## Berry skin proteome of four red grape biotypes (Vitis) differing in hybrid ancestry (1 to 200 of 400)

Skins from ripe berries were compared across four red grapes from Southern Italy. The grapes were purebred Vitis vinifera Aglianico, V. vinifera Sciascinoso grafted onto an American Kober 5BB (V. berlandieri × V. riparia) rootstock, the V. vinifera × V. labrusca hybrid Isabel, and an uncharacterized local grape called Tenta with some hybrid ancestry. Berry skin is where anthocyanins are made. Hybrid grapes make anthocyanidin 3,5-O-diglucosides, which most pure V. vinifera cultivars cannot make because their 5-O-glucosyltransferase genes are non-functional.

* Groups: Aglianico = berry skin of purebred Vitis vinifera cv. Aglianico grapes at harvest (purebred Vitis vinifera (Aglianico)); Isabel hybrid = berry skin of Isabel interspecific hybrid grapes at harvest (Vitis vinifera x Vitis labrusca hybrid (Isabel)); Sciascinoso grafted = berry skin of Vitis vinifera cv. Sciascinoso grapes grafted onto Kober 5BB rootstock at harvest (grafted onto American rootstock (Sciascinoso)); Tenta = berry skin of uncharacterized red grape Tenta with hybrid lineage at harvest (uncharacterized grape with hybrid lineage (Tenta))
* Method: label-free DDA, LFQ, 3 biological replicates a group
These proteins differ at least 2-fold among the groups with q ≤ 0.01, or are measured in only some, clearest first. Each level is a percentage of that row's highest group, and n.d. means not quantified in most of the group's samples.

VIT_11s0118g00370 (Fe2OG dioxygenase domain-containing protein): Aglianico = 1, Isabel hybrid = 100, Sciascinoso grafted = n.d., Tenta = n.d.; VIT_14s0081g00030 (Pathogenesis-related protein 4): Aglianico = 60, Isabel hybrid = n.d., Sciascinoso grafted = 100, Tenta = 1; VITISV_008818 (protein-disulfide reductase): Aglianico = 85, Isabel hybrid = 2, Sciascinoso grafted = 100, Tenta = 31; VIT_03s0063g00810 (Alpha/beta hydrolase fold-3 domain-containing protein): Aglianico = 4, Isabel hybrid = 100, Sciascinoso grafted = 64, Tenta = 57; DFR (Dihydroflavonol 4-reductase): Aglianico = 8, Isabel hybrid = 5, Sciascinoso grafted = 100, Tenta = 9; VIT_04s0008g02920 (Desiccation-related protein PCC13-62): Aglianico = 4, Isabel hybrid = 100, Sciascinoso grafted = n.d., Tenta = 5; VIT_03s0038g04560 (40S ribosomal protein S25): Aglianico = 5, Isabel hybrid = n.d., Sciascinoso grafted = 6, Tenta = 100; VIT_18s0001g09460 (Snakin-1): Aglianico = 3, Isabel hybrid = n.d., Sciascinoso grafted = 100, Tenta = n.d.; VIT_01s0011g05180 (Bet v I/Major latex protein domain-containing protein): Aglianico = 100, Isabel hybrid = n.d., Sciascinoso grafted = 5, Tenta = 10; VIT_16s0022g01770 (phosphopyruvate hydratase): Aglianico = 52, Isabel hybrid = 7, Sciascinoso grafted = 100, Tenta = 35; VIT_06s0004g06020 (Alpha-1,4 glucan phosphorylase): Aglianico = 100, Isabel hybrid = 6, Sciascinoso grafted = 71, Tenta = 46; GT2 (Glycosyltransferase): Aglianico = 5, Isabel hybrid = 100, Sciascinoso grafted = 3, Tenta = n.d.; VIT_12s0035g01910 (SHSP domain-containing protein): Aglianico = 6, Isabel hybrid = n.d., Sciascinoso grafted = 100, Tenta = 48.
VIT_02s0025g04290 (Thaumatin-like protein): Aglianico = 10, Isabel hybrid = 100, Sciascinoso grafted = 13, Tenta = 7; VIT_03s0038g03570 (L-ascorbate oxidase-like): Aglianico = 36, Isabel hybrid = 8, Sciascinoso grafted = 100, Tenta = 93; VIT_16s0022g00670 (Beta-fructofuranosidase): Aglianico = 100, Isabel hybrid = 7, Sciascinoso grafted = 51, Tenta = 55; VIT_14s0060g00900 (DUF538 domain-containing protein): Aglianico = 6, Isabel hybrid = 100, Sciascinoso grafted = 8, Tenta = 4; VIT_14s0068g01760 (Uncharacterized protein): Aglianico = 100, Isabel hybrid = 23, Sciascinoso grafted = 8, Tenta = 11; Chi4D (Class IV chitinase): Aglianico = 79, Isabel hybrid = n.d., Sciascinoso grafted = 2, Tenta = 100; VIT_02s0033g01330 (ACB domain-containing protein): Aglianico = 7, Isabel hybrid = 100, Sciascinoso grafted = 18, Tenta = 27; VIT_19s0093g00190 (glutathione transferase): Aglianico = n.d., Isabel hybrid = 100, Sciascinoso grafted = n.d., Tenta = 7; VIT_13s0064g00460 (DUF642 domain-containing protein): Aglianico = 74, Isabel hybrid = 9, Sciascinoso grafted = 100, Tenta = 98; VIT_08s0007g06040 (glucan endo-1,3-beta-D-glucosidase): Aglianico = 7, Isabel hybrid = 100, Sciascinoso grafted = 22, Tenta = 26; VITISV_037263 (Alpha/beta hydrolase fold-3 domain-containing protein): Aglianico = 8, Isabel hybrid = 100, Sciascinoso grafted = 7, Tenta = 52; VIT_00s0323g00070 (21 kDa protein): Aglianico = n.d., Isabel hybrid = 100, Sciascinoso grafted = n.d., Tenta = 5; rbcL (Ribulose bisphosphate carboxylase large chain): Aglianico = 57, Isabel hybrid = 6, Sciascinoso grafted = 66, Tenta = 100.
VIT_11s0037g00070 (NADP-dependent glyceraldehyde-3-phosphate dehydrogenase): Aglianico = 11, Isabel hybrid = 15, Sciascinoso grafted = 76, Tenta = 100; VIT_15s0021g02700 (Expansin-B2): Aglianico = 40, Isabel hybrid = 100, Sciascinoso grafted = 12, Tenta = 37; VITISV_044129 (Aldehyde dehydrogenase): Aglianico = 8, Isabel hybrid = 100, Sciascinoso grafted = 9, Tenta = 42; VIT_13s0047g01160 (60S ribosomal protein L13): Aglianico = 69, Isabel hybrid = 9, Sciascinoso grafted = 92, Tenta = 100; VIT_12s0034g01140 (Basic blue protein): Aglianico = 10, Isabel hybrid = 100, Sciascinoso grafted = 14, Tenta = 20; VIT_01s0026g01340 (Glutathione S-transferase): Aglianico = 7, Isabel hybrid = 100, Sciascinoso grafted = 20, Tenta = 44; LTP1 (Non-specific lipid-transfer protein): Aglianico = n.d., Isabel hybrid = 100, Sciascinoso grafted = 10, Tenta = n.d.; VIT_00s0615g00030 (mannitol dehydrogenase): Aglianico = 14, Isabel hybrid = 100, Sciascinoso grafted = 14, Tenta = 8; SRP (Stress-related protein): Aglianico = 6, Isabel hybrid = 100, Sciascinoso grafted = 4, Tenta = n.d.; ANAT (Anthocyanin acyltransferase): Aglianico = 11, Isabel hybrid = 9, Sciascinoso grafted = 100, Tenta = 11; F3H (Naringenin,2-oxoglutarate 3-dioxygenase): Aglianico = 49, Isabel hybrid = 14, Sciascinoso grafted = 100, Tenta = 45; VIT_13s0019g00250 (Large ribosomal subunit protein uL23 N-terminal domain-containing protein): Aglianico = 69, Isabel hybrid = 12, Sciascinoso grafted = 78, Tenta = 100; VIT_08s0058g00410 (Ferritin): Aglianico = 26, Isabel hybrid = 100, Sciascinoso grafted = 11, Tenta = 10.
VITISV_024931 (Protein kinase domain-containing protein): Aglianico = 36, Isabel hybrid = 16, Sciascinoso grafted = 100, Tenta = 57; VIT_10s0071g00840 (DUF6817 domain-containing protein): Aglianico = 18, Isabel hybrid = 100, Sciascinoso grafted = 24, Tenta = 17; VIT_05s0020g02850 (Type II peroxiredoxin F): Aglianico = 23, Isabel hybrid = 100, Sciascinoso grafted = 16, Tenta = 21; VIT_10s0116g00570 (NTF2-related export protein): Aglianico = 100, Isabel hybrid = n.d., Sciascinoso grafted = 11, Tenta = n.d.; METK4 (S-adenosylmethionine synthase 4): Aglianico = 42, Isabel hybrid = 8, Sciascinoso grafted = 100, Tenta = 85; GST4 (Glutathione S-transferase): Aglianico = 18, Isabel hybrid = 26, Sciascinoso grafted = 100, Tenta = 30; VIT_14s0068g00680 (Glyceraldehyde-3-phosphate dehydrogenase): Aglianico = 57, Isabel hybrid = 18, Sciascinoso grafted = 100, Tenta = 84; VIT_12s0059g01060 (Fatty acid hydroperoxide lyase 1): Aglianico = 35, Isabel hybrid = 100, Sciascinoso grafted = 13, Tenta = 22; VIT_14s0060g01930 (Large ribosomal subunit protein uL15/eL18 domain-containing protein): Aglianico = 66, Isabel hybrid = 6, Sciascinoso grafted = 38, Tenta = 100; PPO2 (Polyphenol_oxidase): Aglianico = 100, Isabel hybrid = 12, Sciascinoso grafted = 19, Tenta = 59; VIT_13s0064g01260 (DRT100-like protein): Aglianico = 13, Isabel hybrid = n.d., Sciascinoso grafted = 100, Tenta = 75; VIT_06s0061g00410 (ABC transporter domain-containing protein): Aglianico = 100, Isabel hybrid = 10, Sciascinoso grafted = 30, Tenta = 29; VIT_13s0084g00050 (Cysteine proteinase inhibitor): Aglianico = 14, Isabel hybrid = 71, Sciascinoso grafted = 100, Tenta = 26.
VIT_05s0094g00350 (chitinase): Aglianico = 15, Isabel hybrid = 100, Sciascinoso grafted = n.d., Tenta = 48; VIT_18s0001g12690 (NmrA-like domain-containing protein): Aglianico = n.d., Isabel hybrid = 100, Sciascinoso grafted = 53, Tenta = 16; VIT_05s0094g00870 (Large ribosomal subunit protein uL18 C-terminal eukaryotes domain-containing protein): Aglianico = 93, Isabel hybrid = 20, Sciascinoso grafted = 100, Tenta = 68; VIT_12s0059g01310 (Small ubiquitin-related modifier): Aglianico = 16, Isabel hybrid = 100, Sciascinoso grafted = 64, Tenta = 58; VIT_14s0066g00960 (Glutaredoxin): Aglianico = 21, Isabel hybrid = 100, Sciascinoso grafted = 35, Tenta = 44; VIT_17s0000g03690 (Ribulose bisphosphate carboxylase small chain): Aglianico = 52, Isabel hybrid = 17, Sciascinoso grafted = 68, Tenta = 100; VIT_13s0019g03860 (ATP synthase subunit d, mitochondrial): Aglianico = 21, Isabel hybrid = 100, Sciascinoso grafted = 41, Tenta = 47; grip32 (Putative ripening-related protein): Aglianico = 11, Isabel hybrid = 100, Sciascinoso grafted = 25, Tenta = 87; VITISV_033255 (Cysteine synthase): Aglianico = 91, Isabel hybrid = 19, Sciascinoso grafted = 100, Tenta = 66; grip22 (Ripening-related protein grip22): Aglianico = 9, Isabel hybrid = 100, Sciascinoso grafted = 52, Tenta = n.d.; VIT_13s0067g02640 (Alpha-galactosidase): Aglianico = 100, Isabel hybrid = 36, Sciascinoso grafted = 16, Tenta = 19; VIT_11s0016g00560 (Peroxiredoxin Q): Aglianico = 62, Isabel hybrid = 18, Sciascinoso grafted = 45, Tenta = 100; VIT_09s0002g05950 (Cytochrome c domain-containing protein): Aglianico = 21, Isabel hybrid = 100, Sciascinoso grafted = 35, Tenta = 16.
VIT_01s0011g02000 (Carboxypeptidase): Aglianico = 100, Isabel hybrid = 21, Sciascinoso grafted = 56, Tenta = 26; VITISV_037833 (Carbonic anhydrase): Aglianico = 13, Isabel hybrid = 100, Sciascinoso grafted = 21, Tenta = 33; VIT_09s0002g08480 (Probable quinone oxidoreductase): Aglianico = 100, Isabel hybrid = 17, Sciascinoso grafted = 86, Tenta = 65; VITISV_022311 (Putative ripening-related protein): Aglianico = 27, Isabel hybrid = 26, Sciascinoso grafted = 53, Tenta = 100; VIT_17s0053g00620 (Nascent polypeptide-associated complex subunit beta): Aglianico = 28, Isabel hybrid = 21, Sciascinoso grafted = 100, Tenta = 37; VIT_06s0004g05180 (Ribulose bisphosphate carboxylase/oxygenase activase, chloroplastic): Aglianico = 19, Isabel hybrid = n.d., Sciascinoso grafted = 69, Tenta = 100; PURA (Adenylosuccinate synthetase, chloroplastic): Aglianico = 83, Isabel hybrid = 17, Sciascinoso grafted = 83, Tenta = 100; VIT_03s0063g00780 (Alpha/beta hydrolase fold-3 domain-containing protein): Aglianico = 14, Isabel hybrid = n.d., Sciascinoso grafted = 23, Tenta = 100; VIT_06s0004g08150 (Trans-cinnamate 4-monooxygenase): Aglianico = 55, Isabel hybrid = 12, Sciascinoso grafted = 100, Tenta = 69; VIT_08s0058g00870 (Protein LURP-one-related 15): Aglianico = 15, Isabel hybrid = 17, Sciascinoso grafted = 67, Tenta = 100; VIT_03s0038g01930 (Peptidyl-prolyl cis-trans isomerase): Aglianico = 55, Isabel hybrid = 100, Sciascinoso grafted = 24, Tenta = 46; VIT_18s0122g00960 (Glyceraldehyde-3-phosphate dehydrogenase): Aglianico = 60, Isabel hybrid = 27, Sciascinoso grafted = 97, Tenta = 100; VIT_04s0008g05000 (Cytochrome b-c1 complex subunit 7): Aglianico = 24, Isabel hybrid = 100, Sciascinoso grafted = 54, Tenta = 42.
VIT_06s0004g00360 (Large ribosomal subunit protein uL4 C-terminal domain-containing protein): Aglianico = 73, Isabel hybrid = 18, Sciascinoso grafted = 71, Tenta = 100; VIT_18s0001g12830 (mannan endo-1,4-beta-mannosidase): Aglianico = 46, Isabel hybrid = 57, Sciascinoso grafted = 28, Tenta = 100; VIT_00s0225g00020 (Large ribosomal subunit protein uL15/eL18 domain-containing protein): Aglianico = 100, Isabel hybrid = 21, Sciascinoso grafted = 76, Tenta = 98; VITISV_034708 (Peroxidase): Aglianico = 19, Isabel hybrid = n.d., Sciascinoso grafted = 100, Tenta = n.d.; VIT_10s0003g00990 (pyruvate decarboxylase): Aglianico = 69, Isabel hybrid = 18, Sciascinoso grafted = 100, Tenta = 58; VIT_17s0000g09780 (peptide-methionine (S)-S-oxide reductase): Aglianico = 21, Isabel hybrid = 100, Sciascinoso grafted = 30, Tenta = 40; VIT_13s0064g01390 (60S ribosomal protein L6): Aglianico = 66, Isabel hybrid = 23, Sciascinoso grafted = 100, Tenta = 100; CHS3 (Chalcone synthase): Aglianico = 36, Isabel hybrid = 23, Sciascinoso grafted = 100, Tenta = 44; VIT_00s0454g00010 (Subtilisin-like protease SBT5.3): Aglianico = 63, Isabel hybrid = n.d., Sciascinoso grafted = 100, Tenta = 19; VIT_08s0007g01030 (NADP-dependent oxidoreductase domain-containing protein): Aglianico = 100, Isabel hybrid = 15, Sciascinoso grafted = 45, Tenta = 37; VIT_13s0019g03350 (Sedoheptulose-1,7-bisphosphatase, chloroplastic): Aglianico = 35, Isabel hybrid = 19, Sciascinoso grafted = 78, Tenta = 100; VITISV_038672 (Glycosyltransferase): Aglianico = 100, Isabel hybrid = n.d., Sciascinoso grafted = 19, Tenta = n.d.; VIT_07s0104g00420 (Dienelactone hydrolase domain-containing protein): Aglianico = 87, Isabel hybrid = 25, Sciascinoso grafted = 100, Tenta = 67.
VIT_00s0371g00050 (Mannitol dehydrogenase 1): Aglianico = 19, Isabel hybrid = 100, Sciascinoso grafted = 33, Tenta = n.d.; VIT_01s0011g05110 (Bet v I/Major latex protein domain-containing protein): Aglianico = 35, Isabel hybrid = 31, Sciascinoso grafted = 100, Tenta = 29; HrBP1-1 (Harpin binding protein 1): Aglianico = 35, Isabel hybrid = 100, Sciascinoso grafted = 28, Tenta = 37; VIT_03s0091g00160 (Basic secretory protease): Aglianico = 23, Isabel hybrid = 97, Sciascinoso grafted = 100, Tenta = 88; VIT_18s0001g05810 (Mitochondrial cytochrome c): Aglianico = 23, Isabel hybrid = 100, Sciascinoso grafted = 49, Tenta = 32; VIT_04s0008g02460 (Plasma membrane ATPase): Aglianico = 100, Isabel hybrid = 54, Sciascinoso grafted = 25, Tenta = 65; VIT_03s0088g01290 (inorganic diphosphatase): Aglianico = 18, Isabel hybrid = 100, Sciascinoso grafted = 37, Tenta = 76; VIT_17s0000g02140 (Ketose-bisphosphate aldolase class-II family protein): Aglianico = 19, Isabel hybrid = 100, Sciascinoso grafted = 21, Tenta = 23; VIT_19s0014g04660 (NAD(P)H dehydrogenase (quinone)): Aglianico = 30, Isabel hybrid = 100, Sciascinoso grafted = 33, Tenta = 41; VIT_17s0000g07450 (glycerophosphodiester phosphodiesterase): Aglianico = 16, Isabel hybrid = 100, Sciascinoso grafted = 17, Tenta = 31; VIT_16s0050g00870 (C2 domain-containing protein): Aglianico = 23, Isabel hybrid = 100, Sciascinoso grafted = n.d., Tenta = 15; VIT_00s0317g00130 (60S ribosomal protein L35): Aglianico = 43, Isabel hybrid = n.d., Sciascinoso grafted = 100, Tenta = 25; GSVIVT00031140001 (Small ribosomal subunit protein eS1y): Aglianico = 100, Isabel hybrid = 25, Sciascinoso grafted = 92, Tenta = 83.
ARP1 (Auxin-repressed protein): Aglianico = 25, Isabel hybrid = 100, Sciascinoso grafted = 36, Tenta = 40; VIT_11s0016g03690 (Uncharacterized protein): Aglianico = 39, Isabel hybrid = 12, Sciascinoso grafted = 100, Tenta = 40; VIT_08s0007g00530 (Uncharacterized protein, chloroplastic): Aglianico = 29, Isabel hybrid = 100, Sciascinoso grafted = 52, Tenta = 66; VIT_13s0067g03800 (Cytochrome c oxidase subunit 6b-1): Aglianico = 28, Isabel hybrid = 100, Sciascinoso grafted = 32, Tenta = 44; PPO (Polyphenol oxidase): Aglianico = 100, Isabel hybrid = 17, Sciascinoso grafted = 88, Tenta = 46; VIT_05s0020g02340 (Peptide-methionine (R)-S-oxide reductase): Aglianico = n.d., Isabel hybrid = 100, Sciascinoso grafted = 30, Tenta = 25; VIT_18s0001g03230 (N-acyl-L-amino-acid amidohydrolase): Aglianico = 28, Isabel hybrid = 100, Sciascinoso grafted = 40, Tenta = 34; VIT_15s0045g00380 (Non-specific phospholipase C3): Aglianico = 24, Isabel hybrid = 23, Sciascinoso grafted = 33, Tenta = 100; VIT_18s0001g07240 (14-3-3 domain-containing protein): Aglianico = 34, Isabel hybrid = 100, Sciascinoso grafted = 57, Tenta = 67; VIT_08s0040g03200 (Large ribosomal subunit protein uL4 C-terminal domain-containing protein): Aglianico = 87, Isabel hybrid = 21, Sciascinoso grafted = 79, Tenta = 100; VITISV_027630 (33 kDa subunit of oxygen evolving system of photosystem II): Aglianico = 100, Isabel hybrid = 30, Sciascinoso grafted = 75, Tenta = 67; VIT_06s0004g03240 (Elongation factor 1-alpha): Aglianico = 89, Isabel hybrid = 21, Sciascinoso grafted = 100, Tenta = 54; FAOMT (Flavonoid 3',5'-methyltransferase): Aglianico = 73, Isabel hybrid = 27, Sciascinoso grafted = 100, Tenta = 100.
VIT_14s0128g00100 (FAM86 N-terminal domain-containing protein): Aglianico = 15, Isabel hybrid = 20, Sciascinoso grafted = 100, Tenta = 34; VIT_15s0024g00040 (Chlorophyll a-b binding protein, chloroplastic): Aglianico = 32, Isabel hybrid = 27, Sciascinoso grafted = 100, Tenta = 52; VIT_03s0038g04510 (AAA+ ATPase domain-containing protein): Aglianico = 8, Isabel hybrid = n.d., Sciascinoso grafted = n.d., Tenta = 100; VIT_04s0008g01410 (RanBD1 domain-containing protein): Aglianico = 40, Isabel hybrid = 21, Sciascinoso grafted = 59, Tenta = 100; ifrl6 (Isoflavone reductase-like protein 6): Aglianico = 33, Isabel hybrid = n.d., Sciascinoso grafted = 68, Tenta = 100; VIT_03s0017g01350 (40S ribosomal protein S6): Aglianico = 70, Isabel hybrid = 30, Sciascinoso grafted = 57, Tenta = 100; VIT_03s0038g02510 (glycerate dehydrogenase): Aglianico = 44, Isabel hybrid = 22, Sciascinoso grafted = 100, Tenta = 92; PIP1-3 (Putative aquaporin PIP1-3): Aglianico = 30, Isabel hybrid = 61, Sciascinoso grafted = 31, Tenta = 100; PIP2-2 (Putative aquaporin PIP2-2): Aglianico = 84, Isabel hybrid = 33, Sciascinoso grafted = 100, Tenta = 59; VIT_03s0091g01290 (Glucose acyltransferase 2): Aglianico = 100, Isabel hybrid = 36, Sciascinoso grafted = 59, Tenta = 60; VIT_19s0014g01800 (Homogentisate 1,2-dioxygenase): Aglianico = 100, Isabel hybrid = n.d., Sciascinoso grafted = 22, Tenta = n.d.; VITISV_040172 (DUF7705 domain-containing protein): Aglianico = 38, Isabel hybrid = 96, Sciascinoso grafted = 53, Tenta = 100; VIT_13s0019g03170 (SHSP domain-containing protein): Aglianico = 30, Isabel hybrid = n.d., Sciascinoso grafted = 75, Tenta = 100.
VIT_12s0028g01080 (23 kDa subunit of oxygen evolving system of photosystem II): Aglianico = 100, Isabel hybrid = 35, Sciascinoso grafted = 78, Tenta = 62; GSVIVT00023967001 (Peroxidase 4): Aglianico = 37, Isabel hybrid = 100, Sciascinoso grafted = 45, Tenta = 42; VIT_05s0077g01540 (Bet v I/Major latex protein domain-containing protein): Aglianico = 100, Isabel hybrid = 41, Sciascinoso grafted = 31, Tenta = 60; VIT_09s0002g03450 (TauD/TfdA-like domain-containing protein): Aglianico = n.d., Isabel hybrid = 100, Sciascinoso grafted = n.d., Tenta = 13; VITISV_038234 (Uncharacterized protein): Aglianico = 57, Isabel hybrid = 29, Sciascinoso grafted = 100, Tenta = 67; VITISV_012280 (Chaperone protein ClpB1): Aglianico = 29, Isabel hybrid = n.d., Sciascinoso grafted = 100, Tenta = 39; VIT_01s0010g02460 (Glyceraldehyde-3-phosphate dehydrogenase): Aglianico = 52, Isabel hybrid = 50, Sciascinoso grafted = 100, Tenta = 38; VIT_18s0001g05530 (Annexin): Aglianico = 47, Isabel hybrid = 38, Sciascinoso grafted = 100, Tenta = 65; VIT_17s0000g03870 (Phosphatase PP2A regulatory subunit A/Splicing factor 3B subunit 1-like HEAT repeat domain-containing protein): Aglianico = 100, Isabel hybrid = 20, Sciascinoso grafted = 79, Tenta = 60; VIT_07s0104g01080 (MPN domain-containing protein): Aglianico = 100, Isabel hybrid = 26, Sciascinoso grafted = 52, Tenta = 35; VIT_01s0011g03690 (UspA domain-containing protein): Aglianico = 34, Isabel hybrid = 100, Sciascinoso grafted = 90, Tenta = 37; VIT_18s0072g00160 (Peroxidase): Aglianico = 37, Isabel hybrid = 32, Sciascinoso grafted = 52, Tenta = 100; PAL (Phenylalanine ammonia-lyase): Aglianico = 25, Isabel hybrid = n.d., Sciascinoso grafted = 100, Tenta = n.d..
VIT_07s0031g01740 (ATP synthase 24 kDa subunit, mitochondrial): Aglianico = 29, Isabel hybrid = 100, Sciascinoso grafted = 45, Tenta = 48; VIT_05s0051g00720 (acetyl-CoA C-acyltransferase): Aglianico = 97, Isabel hybrid = 29, Sciascinoso grafted = 100, Tenta = 72; VIT_03s0088g00260 (Serine carboxypeptidase-like 18): Aglianico = 100, Isabel hybrid = 33, Sciascinoso grafted = 81, Tenta = 41; VIT_14s0006g00630 (GST N-terminal domain-containing protein): Aglianico = 34, Isabel hybrid = 15, Sciascinoso grafted = 100, Tenta = 41; VIT_02s0025g04340 (Thaumatin-like protein): Aglianico = 100, Isabel hybrid = n.d., Sciascinoso grafted = 27, Tenta = n.d.; VITISV_024204 (Superoxide dismutase): Aglianico = 37, Isabel hybrid = 100, Sciascinoso grafted = 53, Tenta = 48; VIT_08s0056g00710 (HIT domain-containing protein): Aglianico = 36, Isabel hybrid = 100, Sciascinoso grafted = 57, Tenta = 48; VIT_15s0021g00920 (ATP synthase subunit delta', mitochondrial): Aglianico = 25, Isabel hybrid = 44, Sciascinoso grafted = 100, Tenta = 33; VIT_17s0000g05030 (UDP-arabinopyranose mutase): Aglianico = 100, Isabel hybrid = 14, Sciascinoso grafted = 63, Tenta = 46; PR10.2 (Pathogenesis-related protein 10): Aglianico = 36, Isabel hybrid = 100, Sciascinoso grafted = 52, Tenta = 55; VIT_08s0007g06390 (enoyl-[acyl-carrier-protein] reductase (NADH)): Aglianico = 35, Isabel hybrid = 100, Sciascinoso grafted = 40, Tenta = 40; VIT_13s0067g01840 (Ferritin): Aglianico = 100, Isabel hybrid = 32, Sciascinoso grafted = 73, Tenta = 76; VIT_13s0067g01290 (Clathrin heavy chain): Aglianico = 41, Isabel hybrid = 23, Sciascinoso grafted = 100, Tenta = 29.
SODCP (Superoxide dismutase [Cu-Zn], chloroplastic): Aglianico = 61, Isabel hybrid = 100, Sciascinoso grafted = 35, Tenta = 57; VIT_08s0007g06480 (Plastid lipid-associated protein/fibrillin conserved domain-containing protein): Aglianico = 39, Isabel hybrid = 100, Sciascinoso grafted = 49, Tenta = 72; VITISV_021989 (Malate dehydrogenase [NADP], chloroplastic): Aglianico = 100, Isabel hybrid = 16, Sciascinoso grafted = 52, Tenta = 68; VIT_13s0156g00640 (non-specific serine/threonine protein kinase): Aglianico = 12, Isabel hybrid = n.d., Sciascinoso grafted = n.d., Tenta = 100; VIT_01s0011g06460 (NADP-dependent oxidoreductase domain-containing protein): Aglianico = 29, Isabel hybrid = 31, Sciascinoso grafted = 100, Tenta = 63; VIT_02s0033g01120 (Methyltransferase): Aglianico = 30, Isabel hybrid = 58, Sciascinoso grafted = 78, Tenta = 100; ADH3 (Alcohol dehydrogenase 3): Aglianico = 73, Isabel hybrid = 35, Sciascinoso grafted = 100, Tenta = 57; VIT_00s0317g00050 (GST N-terminal domain-containing protein): Aglianico = 30, Isabel hybrid = 100, Sciascinoso grafted = 71, Tenta = 88; PDC1 (Pyruvate decarboxylase 1): Aglianico = 64, Isabel hybrid = 36, Sciascinoso grafted = 100, Tenta = 82; VIT_17s0000g00580 (EF-hand domain-containing protein): Aglianico = 36, Isabel hybrid = 100, Sciascinoso grafted = 51, Tenta = 74; VIT_04s0023g00600 (Isopentenyl diphosphate isomerase II(IPI2)): Aglianico = 92, Isabel hybrid = 24, Sciascinoso grafted = 100, Tenta = 80; VIT_07s0141g00710 (40S ribosomal protein S15): Aglianico = 40, Isabel hybrid = n.d., Sciascinoso grafted = 100, Tenta = 23; VIT_10s0003g03130 (60S ribosomal protein L18a): Aglianico = 83, Isabel hybrid = 27, Sciascinoso grafted = 42, Tenta = 100.
VITISV_008479 (DJ-1/PfpI domain-containing protein): Aglianico = 37, Isabel hybrid = 91, Sciascinoso grafted = 77, Tenta = 100; VIT_17s0000g04910 (beta-aspartyl-peptidase): Aglianico = 61, Isabel hybrid = 100, Sciascinoso grafted = 34, Tenta = 85; VIT_16s0013g00620 (peptide-methionine (S)-S-oxide reductase): Aglianico = 100, Isabel hybrid = 53, Sciascinoso grafted = 29, Tenta = 60; VIT_05s0049g01120 (Glutathione S-transferase): Aglianico = 35, Isabel hybrid = 97, Sciascinoso grafted = 75, Tenta = 100; VIT_17s0000g01730 (adenylate kinase): Aglianico = 39, Isabel hybrid = 100, Sciascinoso grafted = 46, Tenta = 46; VIT_13s0074g00770 (HMA domain-containing protein): Aglianico = 34, Isabel hybrid = 100, Sciascinoso grafted = 90, Tenta = 65; VIT_13s0064g00970 (ATP synthase subunit O, mitochondrial): Aglianico = 41, Isabel hybrid = 100, Sciascinoso grafted = 58, Tenta = 59; VITISV_039575 (galactinol--sucrose galactosyltransferase): Aglianico = n.d., Isabel hybrid = 84, Sciascinoso grafted = 25, Tenta = 100; VIT_02s0012g02810 (Cytochrome P450 CYP76Y2): Aglianico = 36, Isabel hybrid = n.d., Sciascinoso grafted = 100, Tenta = 26; Vexp-2 (Expansin): Aglianico = 41, Isabel hybrid = 100, Sciascinoso grafted = 67, Tenta = 89; VIT_11s0016g00290 (Pectinesterase): Aglianico = 40, Isabel hybrid = 100, Sciascinoso grafted = 35, Tenta = 74; VIT_14s0030g01620 (40S ribosomal protein S24): Aglianico = 100, Isabel hybrid = 35, Sciascinoso grafted = 99, Tenta = 98; VIT_07s0129g00490 (Subtilisin-like protease SBT1.7): Aglianico = 34, Isabel hybrid = n.d., Sciascinoso grafted = 47, Tenta = 100.
VIT_16s0022g00510 (23.6 kDa heat shock protein, mitochondrial): Aglianico = 34, Isabel hybrid = n.d., Sciascinoso grafted = 100, Tenta = n.d.; VIT_01s0011g00540 (Band 7 domain-containing protein): Aglianico = 53, Isabel hybrid = 100, Sciascinoso grafted = 37, Tenta = 56; PPO1 (Polyphenol oxidase, chloroplastic): Aglianico = 100, Isabel hybrid = n.d., Sciascinoso grafted = 42, Tenta = 84; VIT_08s0105g00300 (Phosphoinositide phospholipase C): Aglianico = 71, Isabel hybrid = 32, Sciascinoso grafted = 100, Tenta = 53; Prx (Peroxiredoxin): Aglianico = 71, Isabel hybrid = 31, Sciascinoso grafted = 100, Tenta = 39; A0A1Y0BWD7 (Aquaporin TIP1-3): Aglianico = 35, Isabel hybrid = 100, Sciascinoso grafted = n.d., Tenta = n.d.; VIT_08s0040g01480 (Cell division cycle protein 48-like): Aglianico = 100, Isabel hybrid = 40, Sciascinoso grafted = 86, Tenta = 64; VIT_02s0025g03270 (Uncharacterized protein): Aglianico = 100, Isabel hybrid = 80, Sciascinoso grafted = 42, Tenta = 80; VIT_08s0040g03150 (L-ascorbate peroxidase): Aglianico = 99, Isabel hybrid = 45, Sciascinoso grafted = 39, Tenta = 100; VITISV_030870 (Annexin): Aglianico = 45, Isabel hybrid = 57, Sciascinoso grafted = 100, Tenta = 67; VIT_05s0020g02770 (DUF3700 domain-containing protein): Aglianico = 100, Isabel hybrid = 76, Sciascinoso grafted = 39, Tenta = 63; VIT_15s0046g03570 (Short-chain dehydrogenase/reductase): Aglianico = 100, Isabel hybrid = n.d., Sciascinoso grafted = 94, Tenta = 32; VIT_09s0002g00340 (alanine transaminase): Aglianico = 74, Isabel hybrid = 100, Sciascinoso grafted = 42, Tenta = 65.
VIT_14s0171g00430 (Prohibitin): Aglianico = 20, Isabel hybrid = 27, Sciascinoso grafted = 100, Tenta = n.d.; VIT_09s0002g02560 (60S ribosomal protein L28-2): Aglianico = 66, Isabel hybrid = 31, Sciascinoso grafted = 100, Tenta = 78; VIT_11s0037g00510 (Heat shock 70 kDa protein): Aglianico = 39, Isabel hybrid = n.d., Sciascinoso grafted = 46, Tenta = 100; VIT_03s0017g01060 (Peptidylprolyl isomerase): Aglianico = 40, Isabel hybrid = 100, Sciascinoso grafted = 41, Tenta = 54; VIT_07s0005g03310 (Actin-depolymerizing factor): Aglianico = 73, Isabel hybrid = 100, Sciascinoso grafted = 37, Tenta = 57.

Dihydroflavonol 4-reductase, an enzyme of the anthocyanin pathway, is highest in Sciascinoso. Defence-related proteins such as a thaumatin-like protein and a beta-1,3-glucanase peak in Isabel. Each grape came from a different vineyard, so genotype, site and grafting cannot be separated. The three replicates per grape are portions of one pooled skin sample, not separate vines. Proteins not detected in Isabel may partly reflect its sequence divergence from the mostly V. vinifera sequences used for identification.